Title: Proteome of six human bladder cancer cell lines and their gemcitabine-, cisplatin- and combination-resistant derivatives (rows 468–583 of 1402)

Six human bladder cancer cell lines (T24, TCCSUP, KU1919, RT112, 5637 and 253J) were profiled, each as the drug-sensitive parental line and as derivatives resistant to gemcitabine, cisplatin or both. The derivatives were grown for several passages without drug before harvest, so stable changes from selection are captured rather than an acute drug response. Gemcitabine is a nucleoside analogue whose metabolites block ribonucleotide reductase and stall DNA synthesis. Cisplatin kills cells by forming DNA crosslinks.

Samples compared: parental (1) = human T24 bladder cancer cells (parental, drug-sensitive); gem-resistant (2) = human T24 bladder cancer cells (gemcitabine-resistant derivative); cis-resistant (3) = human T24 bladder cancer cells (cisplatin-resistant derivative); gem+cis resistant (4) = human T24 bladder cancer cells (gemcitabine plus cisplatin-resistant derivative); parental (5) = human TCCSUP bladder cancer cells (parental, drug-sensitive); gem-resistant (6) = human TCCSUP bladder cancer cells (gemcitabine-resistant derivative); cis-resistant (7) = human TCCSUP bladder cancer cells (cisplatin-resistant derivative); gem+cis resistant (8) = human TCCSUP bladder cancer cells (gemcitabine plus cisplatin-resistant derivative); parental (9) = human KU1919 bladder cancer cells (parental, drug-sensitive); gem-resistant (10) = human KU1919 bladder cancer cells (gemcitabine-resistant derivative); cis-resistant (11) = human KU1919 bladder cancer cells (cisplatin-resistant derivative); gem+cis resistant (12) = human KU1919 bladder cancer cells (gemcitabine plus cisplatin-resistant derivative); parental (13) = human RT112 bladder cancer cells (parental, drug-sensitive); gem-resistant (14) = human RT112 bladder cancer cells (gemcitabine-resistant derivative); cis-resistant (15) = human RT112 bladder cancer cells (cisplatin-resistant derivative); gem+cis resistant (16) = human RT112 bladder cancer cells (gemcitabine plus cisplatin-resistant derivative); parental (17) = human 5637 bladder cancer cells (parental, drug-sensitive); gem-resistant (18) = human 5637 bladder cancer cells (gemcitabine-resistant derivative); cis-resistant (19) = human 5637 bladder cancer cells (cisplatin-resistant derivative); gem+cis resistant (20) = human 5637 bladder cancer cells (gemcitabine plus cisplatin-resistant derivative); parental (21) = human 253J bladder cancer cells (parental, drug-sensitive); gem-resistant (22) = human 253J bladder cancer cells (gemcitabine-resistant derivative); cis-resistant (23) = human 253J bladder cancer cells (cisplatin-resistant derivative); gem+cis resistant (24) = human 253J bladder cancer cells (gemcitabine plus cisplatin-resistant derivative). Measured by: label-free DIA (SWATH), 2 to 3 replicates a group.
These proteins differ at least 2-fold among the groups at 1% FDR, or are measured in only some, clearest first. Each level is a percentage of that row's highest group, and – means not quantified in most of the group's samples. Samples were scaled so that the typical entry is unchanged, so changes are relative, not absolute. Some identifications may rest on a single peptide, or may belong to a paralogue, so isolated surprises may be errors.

gene	protein_id	protein_name	parental (1)	gem-resistant (2)	cis-resistant (3)	gem+cis resistant (4)	parental (5)	gem-resistant (6)	cis-resistant (7)	gem+cis resistant (8)	parental (9)	gem-resistant (10)	cis-resistant (11)	gem+cis resistant (12)	parental (13)	gem-resistant (14)	cis-resistant (15)	gem+cis resistant (16)	parental (17)	gem-resistant (18)	cis-resistant (19)	gem+cis resistant (20)	parental (21)	gem-resistant (22)	cis-resistant (23)	gem+cis resistant (24)
KYAT3	Q6YP21	Kynurenine--oxoglutarate transaminase 3	32	44	40	50	41	29	–	22	14	20	15	13	39	40	27	21	–	100	48	25	33	38	54	41
RIGI	O95786	Antiviral innate immune response receptor RIG-I	21	25	12	31	7	47	13	5	9	40	56	39	47	38	13	22	–	100	21	13	25	28	18	15
PACSIN3	Q9UKS6	Protein kinase C and casein kinase substrate in neurons protein 3	30	19	21	19	24	42	31	13	18	28	14	25	84	100	58	71	34	12	25	32	–	–	–	–
CPPED1	Q9BRF8	Serine/threonine-protein phosphatase CPPED1	–	–	–	–	–	81	–	–	–	–	–	–	100	65	43	–	–	45	76	11	27	29	48	27
CAPG	P40121	Macrophage-capping protein	18	8	7	14	25	100	59	31	29	51	25	39	21	13	12	18	21	7	6	7	–	–	–	–
PRMT5	O14744	Protein arginine N-methyltransferase 5	55	91	74	84	35	59	39	45	52	52	100	50	55	76	54	62	28	64	82	95	26	20	23	14
CEP170	Q5SW79	Centrosomal protein of 170 kDa	100	86	70	72	46	31	57	33	19	37	49	21	–	–	–	–	21	19	17	14	18	18	–	15
ACADM	P11310	Medium-chain specific acyl-CoA dehydrogenase, mitochondrial	21	34	25	20	74	67	25	88	40	12	22	11	21	38	25	54	10	19	8	19	100	89	94	88
FAM83B	Q5T0W9	Protein FAM83B	–	–	–	–	–	–	–	–	15	38	12	37	85	65	49	52	100	11	41	45	–	–	–	–
LAD1	O00515	Ladinin-1	–	–	–	47	30	25	35	–	61	100	64	59	61	75	91	79	84	18	39	30	–	–	–	11
CCDC43	Q96MW1	Coiled-coil domain-containing protein 43	47	–	61	41	49	38	36	42	48	26	38	61	49	50	81	64	100	72	71	88	15	–	29	23
SRA1	Q9HD15	Steroid receptor RNA activator 1	100	36	27	41	23	35	18	15	46	35	37	23	33	27	27	–	11	8	23	19	19	22	20	22
USP14	P54578	Ubiquitin carboxyl-terminal hydrolase 14	78	100	98	81	67	76	69	57	32	33	44	18	81	82	61	64	55	40	68	67	91	82	84	88
IDH2	P48735	Isocitrate dehydrogenase [NADP], mitochondrial	8	11	–	–	16	18	28	38	20	7	4	3	–	–	–	–	35	100	12	18	38	37	20	57
TPR	P12270	Nucleoprotein TPR	47	29	26	32	37	27	29	33	43	52	48	57	47	43	49	43	100	61	67	67	39	40	45	31
BACC1	Q8IXM2	BPTF-associated chromatin complex component 1	46	46	40	44	18	27	32	35	28	21	14	13	11	–	19	–	100	68	28	33	30	59	37	39
NFKB1	P19838	Nuclear factor NF-kappa-B p105 subunit	13	24	71	31	52	17	–	57	45	100	21	37	43	–	27	11	24	35	23	20	31	33	22	28
ABHD14B	Q96IU4	Putative protein-lysine deacylase ABHD14B	34	38	65	36	32	36	36	100	43	41	35	36	18	39	19	20	29	25	25	23	67	83	93	88
PDLIM5	Q96HC4	PDZ and LIM domain protein 5	46	59	62	67	28	80	100	85	40	34	47	56	27	20	21	24	20	20	33	26	30	43	43	45
SNRPA	P09012	U1 small nuclear ribonucleoprotein A	37	36	36	37	37	26	29	31	90	88	79	78	21	24	24	29	90	100	93	76	63	58	69	75
NSF	P46459	Vesicle-fusing ATPase	44	43	35	46	29	30	35	40	53	37	75	100	26	22	33	25	53	57	74	47	51	33	57	59
RNPEP	Q9H4A4	Aminopeptidase B	35	25	21	42	42	44	53	62	21	47	30	64	62	100	45	41	42	49	47	44	25	18	35	41
PPIG	Q13427	Peptidyl-prolyl cis-trans isomerase G	20	10	17	13	87	84	66	51	70	100	61	75	27	20	23	–	20	9	36	–	–	–	–	–
TOLLIP	Q9H0E2	Toll-interacting protein	79	45	49	62	43	100	51	36	19	25	36	29	28	47	34	53	58	91	65	62	36	57	28	33
CLIP1	P30622	CAP-Gly domain-containing linker protein 1	82	33	36	24	98	82	83	35	22	28	44	14	68	38	–	–	35	20	26	18	70	63	100	69
GATD1	Q8NB37	Glutamine amidotransferase-like class 1 domain-containing protein 1	23	15	52	24	26	100	–	–	–	–	26	–	17	10	8	–	16	27	15	11	23	28	–	19
PSMC3	P17980	26S proteasome regulatory subunit 6A	34	19	27	25	40	59	35	41	45	50	62	74	100	96	68	81	46	48	67	57	36	47	43	38
CNN3	Q15417	Calponin-3	23	25	56	12	50	83	41	22	100	78	82	45	–	–	–	–	40	68	83	59	24	21	14	28
TFRC	P02786	Transferrin receptor protein 1	11	37	38	17	98	33	20	40	100	64	84	64	29	38	26	31	20	18	36	33	44	70	31	33
POF1B	Q8WVV4	Protein POF1B	8	22	20	25	100	58	55	52	–	32	18	22	8	–	12	11	20	18	17	10	76	52	44	–
ATP6V1E1	P36543	V-type proton ATPase subunit E 1	59	40	72	47	64	75	89	100	43	26	35	37	32	55	67	66	44	63	42	67	13	15	13	16
RPL27	P61353	Large ribosomal subunit protein eL27	69	62	61	60	84	57	70	70	76	65	51	46	47	46	57	38	36	15	38	27	65	91	100	49
MYBBP1A	Q9BQG0	Myb-binding protein 1A	10	17	15	18	23	11	20	41	40	36	30	20	29	72	64	52	26	25	33	37	100	45	33	43
CREG1	O75629	Protein CREG1	42	25	20	23	62	88	27	50	16	16	13	26	53	70	59	76	72	85	100	41	43	41	–	32
MYG1	Q9HB07	MYG1 exonuclease	52	41	38	40	27	21	30	29	37	27	22	19	18	27	36	33	24	20	17	16	51	51	100	54
CD9	P21926	CD9 antigen	–	–	27	–	–	–	–	–	96	100	48	87	25	36	40	88	11	14	25	12	39	–	–	–
KPNA2	P52292	Importin subunit alpha-1	85	91	69	100	65	46	55	84	44	33	66	43	41	45	71	76	62	42	46	65	36	27	38	39
PFKP	Q01813	ATP-dependent 6-phosphofructokinase, platelet type	37	38	24	27	67	55	69	37	30	45	33	48	53	60	66	56	33	43	39	73	62	87	72	100
NAA15	Q9BXJ9	N-alpha-acetyltransferase 15, NatA auxiliary subunit	39	63	67	62	100	34	61	79	50	43	52	53	43	27	62	45	15	16	24	19	20	17	19	18
EIF5	P55010	Eukaryotic translation initiation factor 5	100	74	89	66	36	35	39	28	41	39	37	34	45	28	56	30	46	72	76	77	22	31	28	34
TBCD	Q9BTW9	Tubulin-specific chaperone D	81	77	77	73	46	78	100	64	54	42	45	50	52	57	83	84	45	49	25	36	18	22	19	39
FARSA	Q9Y285	Phenylalanine--tRNA ligase alpha subunit	100	62	89	81	75	49	47	53	63	61	66	60	71	59	69	53	44	33	51	58	16	15	23	28
PLAA	Q9Y263	Phospholipase A-2-activating protein	64	32	27	25	33	24	26	20	17	24	21	20	33	43	31	31	14	10	15	22	73	78	63	100
AARSD1	Q9BTE6	Alanyl-tRNA editing protein Aarsd1	22	19	39	50	14	10	–	16	38	43	71	46	30	21	74	75	41	56	52	100	32	30	–	34
BUB3	O43684	Mitotic checkpoint protein BUB3	69	87	100	82	95	94	99	67	29	33	31	28	37	32	41	45	60	36	47	47	30	45	55	44
UBA3	Q8TBC4	NEDD8-activating enzyme E1 catalytic subunit	34	50	29	35	69	70	93	76	42	61	61	74	25	29	22	28	82	100	64	57	43	20	40	38
SMCHD1	A6NHR9	Structural maintenance of chromosomes flexible hinge domain-containing protein 1	28	39	31	61	45	71	80	100	–	58	48	–	26	19	23	28	15	50	16	21	–	–	–	59
PDLIM2	Q96JY6	PDZ and LIM domain protein 2	85	64	91	62	35	81	52	55	–	45	25	23	18	–	–	–	–	–	–	–	75	100	47	73
SPATS2L	Q9NUQ6	SPATS2-like protein	58	40	53	35	20	24	25	18	39	57	23	34	100	91	57	46	58	41	76	80	18	17	15	15
RAP2B	P61225	Ras-related protein Rap-2b	–	18	–	–	38	23	17	16	21	14	32	18	5	–	–	10	27	78	23	19	100	45	29	24
OTUB1	Q96FW1	Ubiquitin thioesterase OTUB1	70	68	92	88	92	81	79	87	91	94	87	100	52	76	74	60	73	71	57	48	20	39	24	34
RAB8A	P61006	Ras-related protein Rab-8A	–	3	4	2	15	27	12	14	18	21	21	19	12	–	18	20	7	16	13	10	100	56	52	39
COL4A1	P02462	Collagen alpha-1(IV) chain	–	–	–	–	–	–	–	–	–	–	–	–	35	–	–	–	51	53	12	8	–	100	–	33
PEBP1	P30086	Phosphatidylethanolamine-binding protein 1	27	43	100	34	24	43	51	20	37	33	28	22	65	99	66	80	40	39	40	35	33	37	41	35
RHOG	P84095	Rho-related GTP-binding protein RhoG	–	–	–	–	–	40	12	11	12	100	–	72	–	89	7	16	–	82	–	–	–	–	–	23
TRMT112	Q9UI30	Multifunctional methyltransferase subunit TRM112-like protein	59	54	100	70	68	50	47	91	75	62	65	70	52	72	74	67	73	60	82	62	21	35	23	27
ALDOA	P04075	Fructose-bisphosphate aldolase A	62	56	47	42	43	36	27	38	56	56	68	83	66	61	52	65	37	21	34	54	75	100	100	82
EIF2A	Q9BY44	Eukaryotic translation initiation factor 2A	53	61	45	38	95	57	73	81	58	28	53	30	70	66	100	78	59	23	33	38	25	35	24	26
SART3	Q15020	Spliceosome associated factor 3, U4/U6 recycling protein	73	62	100	58	25	15	31	46	89	88	55	61	69	53	52	45	36	16	36	30	49	48	59	59
MAP1B	P46821	Microtubule-associated protein 1B	8	5	–	6	9	34	30	13	–	–	46	–	77	100	69	64	–	22	15	–	29	12	15	19
PTPRF	P10586	Receptor-type tyrosine-protein phosphatase F	20	22	24	15	100	20	23	12	9	78	25	40	17	13	10	18	23	11	–	10	10	18	11	8
PLOD3	O60568	Multifunctional procollagen lysine hydroxylase and glycosyltransferase LH3	79	35	44	53	44	69	37	49	43	26	20	27	46	76	30	25	16	18	47	17	76	99	74	100
SCAMP3	O14828	Secretory carrier-associated membrane protein 3	27	26	21	19	87	70	65	100	40	55	38	39	25	29	18	21	50	23	43	42	35	22	24	16
SERPINB6	P35237	Serpin B6	51	70	70	100	44	41	66	42	29	30	24	51	54	46	52	37	12	25	42	33	27	20	37	47
TLN1	Q9Y490	Talin-1	61	54	47	57	40	57	100	53	35	46	39	44	29	30	33	30	48	44	45	46	52	53	40	69
EBNA1BP2	Q99848	Probable rRNA-processing protein EBP2	73	68	56	55	63	54	56	67	28	36	22	31	40	68	33	33	71	48	78	100	32	37	30	33
PRKRA	O75569	Interferon-inducible double-stranded RNA-dependent protein kinase activator A	54	83	100	57	67	46	33	61	14	25	19	26	48	30	43	51	46	78	74	82	46	43	21	29
MISP	Q8IVT2	Mitotic interactor and substrate of PLK1	100	–	–	–	–	–	–	–	–	22	11	16	34	19	29	43	18	31	77	29	–	–	–	–
GNS	P15586	N-acetylglucosamine-6-sulfatase	75	26	50	20	16	70	100	58	84	49	49	72	33	–	64	45	48	82	–	–	40	43	20	43
PALLD	Q8WX93	Palladin	25	37	34	12	50	57	12	31	25	36	17	13	12	–	10	14	100	15	28	9	27	12	22	24
KDM1A	O60341	Lysine-specific histone demethylase 1A	18	26	17	23	53	53	57	72	53	50	44	53	19	17	21	22	89	100	58	54	20	–	–	26
ARL3	P36405	ADP-ribosylation factor-like protein 3	100	47	47	46	20	23	31	13	39	26	50	29	40	39	28	39	49	53	59	55	63	32	35	27
PYCR3	Q53H96	Pyrroline-5-carboxylate reductase 3	21	21	20	29	13	16	13	10	35	56	24	48	65	100	65	44	–	24	37	41	–	–	22	22
RPS15A	P62244	Small ribosomal subunit protein uS8	45	39	46	37	63	39	35	27	27	26	27	25	71	86	88	100	44	36	35	49	18	14	11	13
RBM25	P49756	RNA-binding protein 25	54	56	91	66	90	72	73	100	75	83	75	80	25	31	37	29	55	35	45	31	18	31	31	39
SARG	Q9BW04	Specifically androgen-regulated gene protein	–	–	–	–	–	–	–	–	–	100	7	30	31	28	27	35	43	19	94	28	–	–	–	–
ARHGEF6	Q15052	Rho guanine nucleotide exchange factor 6	–	–	–	100	29	31	–	36	–	16	13	–	17	–	19	17	–	19	11	13	–	–	–	–
BZW1	Q7L1Q6	eIF5-mimic protein 2	90	74	69	63	31	34	20	32	57	62	63	59	52	23	29	29	31	75	62	100	38	44	18	21
CHCHD3	Q9NX63	MICOS complex subunit MIC19	12	37	13	33	41	58	50	66	57	73	74	65	15	18	20	21	100	71	80	81	37	51	54	65
PTK2	Q05397	Focal adhesion kinase 1	13	30	26	16	11	26	20	23	45	73	37	63	38	51	17	14	97	100	68	60	25	21	29	24
TACC1	O75410	Transforming acidic coiled-coil-containing protein 1	100	77	44	–	8	12	8	17	–	–	–	–	–	–	–	–	–	26	21	–	7	15	13	12
FHL1	Q13642	Four and a half LIM domains protein 1	26	13	34	6	–	–	–	–	–	–	–	–	–	–	–	–	–	30	–	13	–	100	32	26
ARFGAP2	Q8N6H7	ADP-ribosylation factor GTPase-activating protein 2	44	22	63	51	45	80	28	40	46	92	74	75	98	100	58	70	88	56	72	100	27	48	31	50
TYMP	P19971	Thymidine phosphorylase	–	55	–	–	28	100	–	–	–	17	26	16	–	–	–	–	–	–	–	–	35	23	57	7
ACACA	Q13085	Acetyl-CoA carboxylase 1	69	96	82	74	64	32	21	53	100	88	80	88	63	28	44	35	46	27	30	30	46	–	37	26
BTF3	P20290	Transcription factor BTF3	80	82	92	81	29	26	46	53	100	93	91	83	66	84	92	81	82	50	59	65	42	53	44	41
HSD17B10	Q99714	3-hydroxyacyl-CoA dehydrogenase type-2	16	21	18	24	61	69	67	91	32	10	20	16	24	18	26	39	18	81	44	54	100	67	68	74
TERF2IP	Q9NYB0	Telomeric repeat-binding factor 2-interacting protein 1	100	74	97	98	20	14	31	30	65	69	65	60	43	49	60	68	–	–	61	52	–	–	–	–
PSMB4	P28070	Proteasome subunit beta type-4	25	23	31	19	46	28	35	34	38	39	39	37	40	70	45	50	16	18	25	16	46	61	100	72
UBE2B	P63146	Ubiquitin-conjugating enzyme E2 B	27	16	19	20	51	47	40	42	53	32	35	39	21	21	18	17	100	78	76	51	43	48	28	39
PALM2AKAP2	Q9Y2D5	PALM2-AKAP2 fusion protein	82	62	100	80	29	25	14	15	40	59	89	67	19	–	–	–	–	23	17	24	–	–	38	–
PDLIM7	Q9NR12	PDZ and LIM domain protein 7	45	23	27	34	25	100	70	49	31	72	59	47	24	18	14	23	25	18	16	37	30	40	54	44
LRRC40	Q9H9A6	Leucine-rich repeat-containing protein 40	19	30	36	12	41	53	27	17	50	47	34	53	38	29	29	38	51	100	48	53	16	14	10	30
METAP2	P50579	Methionine aminopeptidase 2	40	25	26	32	29	42	45	73	59	79	14	55	100	69	85	72	27	15	17	19	–	30	42	30
S100A8	P05109	Protein S100-A8	9	–	–	4	8	4	4	6	7	–	–	5	8	6	9	4	100	4	3	–	–	–	–	6
RALB	P11234	Ras-related protein Ral-B	–	–	–	–	–	–	–	–	–	–	–	–	73	100	48	–	43	60	74	–	5	–	–	–
TTC1	Q99614	Tetratricopeptide repeat protein 1	54	31	40	34	32	45	24	32	72	67	72	80	43	47	39	40	93	100	74	76	53	69	73	62
GAR1	Q9NY12	H/ACA ribonucleoprotein complex subunit 1	16	21	17	17	100	–	–	–	50	–	53	–	26	19	23	27	18	14	–	–	17	12	14	13
NDUFS6	O75380	NADH dehydrogenase [ubiquinone] iron-sulfur protein 6, mitochondrial	31	66	31	46	24	29	25	38	100	37	52	31	32	29	54	49	69	36	39	46	18	8	28	16
PPM1F	P49593	Protein phosphatase 1F	100	76	74	90	24	27	61	29	42	37	55	18	28	29	22	22	34	55	30	26	51	34	26	36
PTGES2	Q9H7Z7	Prostaglandin E synthase 2	–	25	10	28	38	52	34	41	12	38	31	38	13	15	13	17	22	100	54	97	26	–	–	16
ISOC1	Q96CN7	Isochorismatase domain-containing protein 1	24	33	39	26	15	18	25	25	34	15	19	36	29	25	25	21	45	100	62	50	49	28	32	11
LEMD2	Q8NC56	LEM domain-containing protein 2	24	30	39	–	15	16	–	31	32	39	19	39	41	100	–	33	46	79	42	48	25	10	14	11
ATG7	O95352	Ubiquitin-like modifier-activating enzyme ATG7	35	49	27	42	44	100	76	55	20	21	22	24	18	20	20	20	39	56	58	39	39	71	38	57
GPX1	P07203	Glutathione peroxidase 1	38	64	46	42	29	63	56	59	57	96	69	88	23	32	39	46	100	83	93	73	51	76	70	52
OGA	O60502	Protein O-GlcNAcase	52	23	19	35	83	100	88	46	34	49	45	41	32	42	–	30	79	45	16	–	27	32	–	36
ERP29	P30040	Endoplasmic reticulum resident protein 29	38	43	33	35	35	59	47	43	81	100	75	81	32	53	23	24	44	57	41	34	50	41	36	48
UBA6	A0AVT1	Ubiquitin-like modifier-activating enzyme 6	24	46	48	53	100	49	67	54	63	67	67	72	44	21	32	21	48	49	42	35	69	71	39	63
GPAA1	O43292	GPI-anchor transamidase component GPAA1	–	100	–	81	64	52	28	41	–	70	39	–	14	16	8	9	40	62	39	54	–	–	–	–
LMNA	P02545	Prelamin-A/C	37	18	22	25	40	87	82	58	40	67	38	65	69	100	57	95	43	20	61	43	41	59	75	47
C3	P01024	Complement C3	–	–	–	100	72	–	–	–	–	–	–	–	–	–	65	–	5	7	18	5	–	–	19	75
ATP6V1B2	P21281	V-type proton ATPase subunit B, brain isoform	57	30	48	36	69	100	89	62	31	22	49	38	32	19	47	56	31	47	42	35	33	22	47	37
TNS3	Q68CZ2	Tensin-3	–	–	–	–	29	65	17	38	–	18	26	–	19	–	13	–	51	62	100	21	19	11	15	27
LYPLAL1	Q5VWZ2	Lysophospholipase-like protein 1	–	–	–	–	34	41	68	48	–	24	23	34	61	100	54	23	17	22	19	26	47	58	79	52
MYH14	Q7Z406	Myosin-14	83	94	75	90	52	45	100	53	24	31	32	21	58	27	37	53	76	49	52	19	27	9	–	15
AFAP1L2	Q8N4X5	Actin filament-associated protein 1-like 2	–	–	–	–	–	–	–	–	66	47	–	32	–	–	–	–	100	72	23	32	12	12	11	21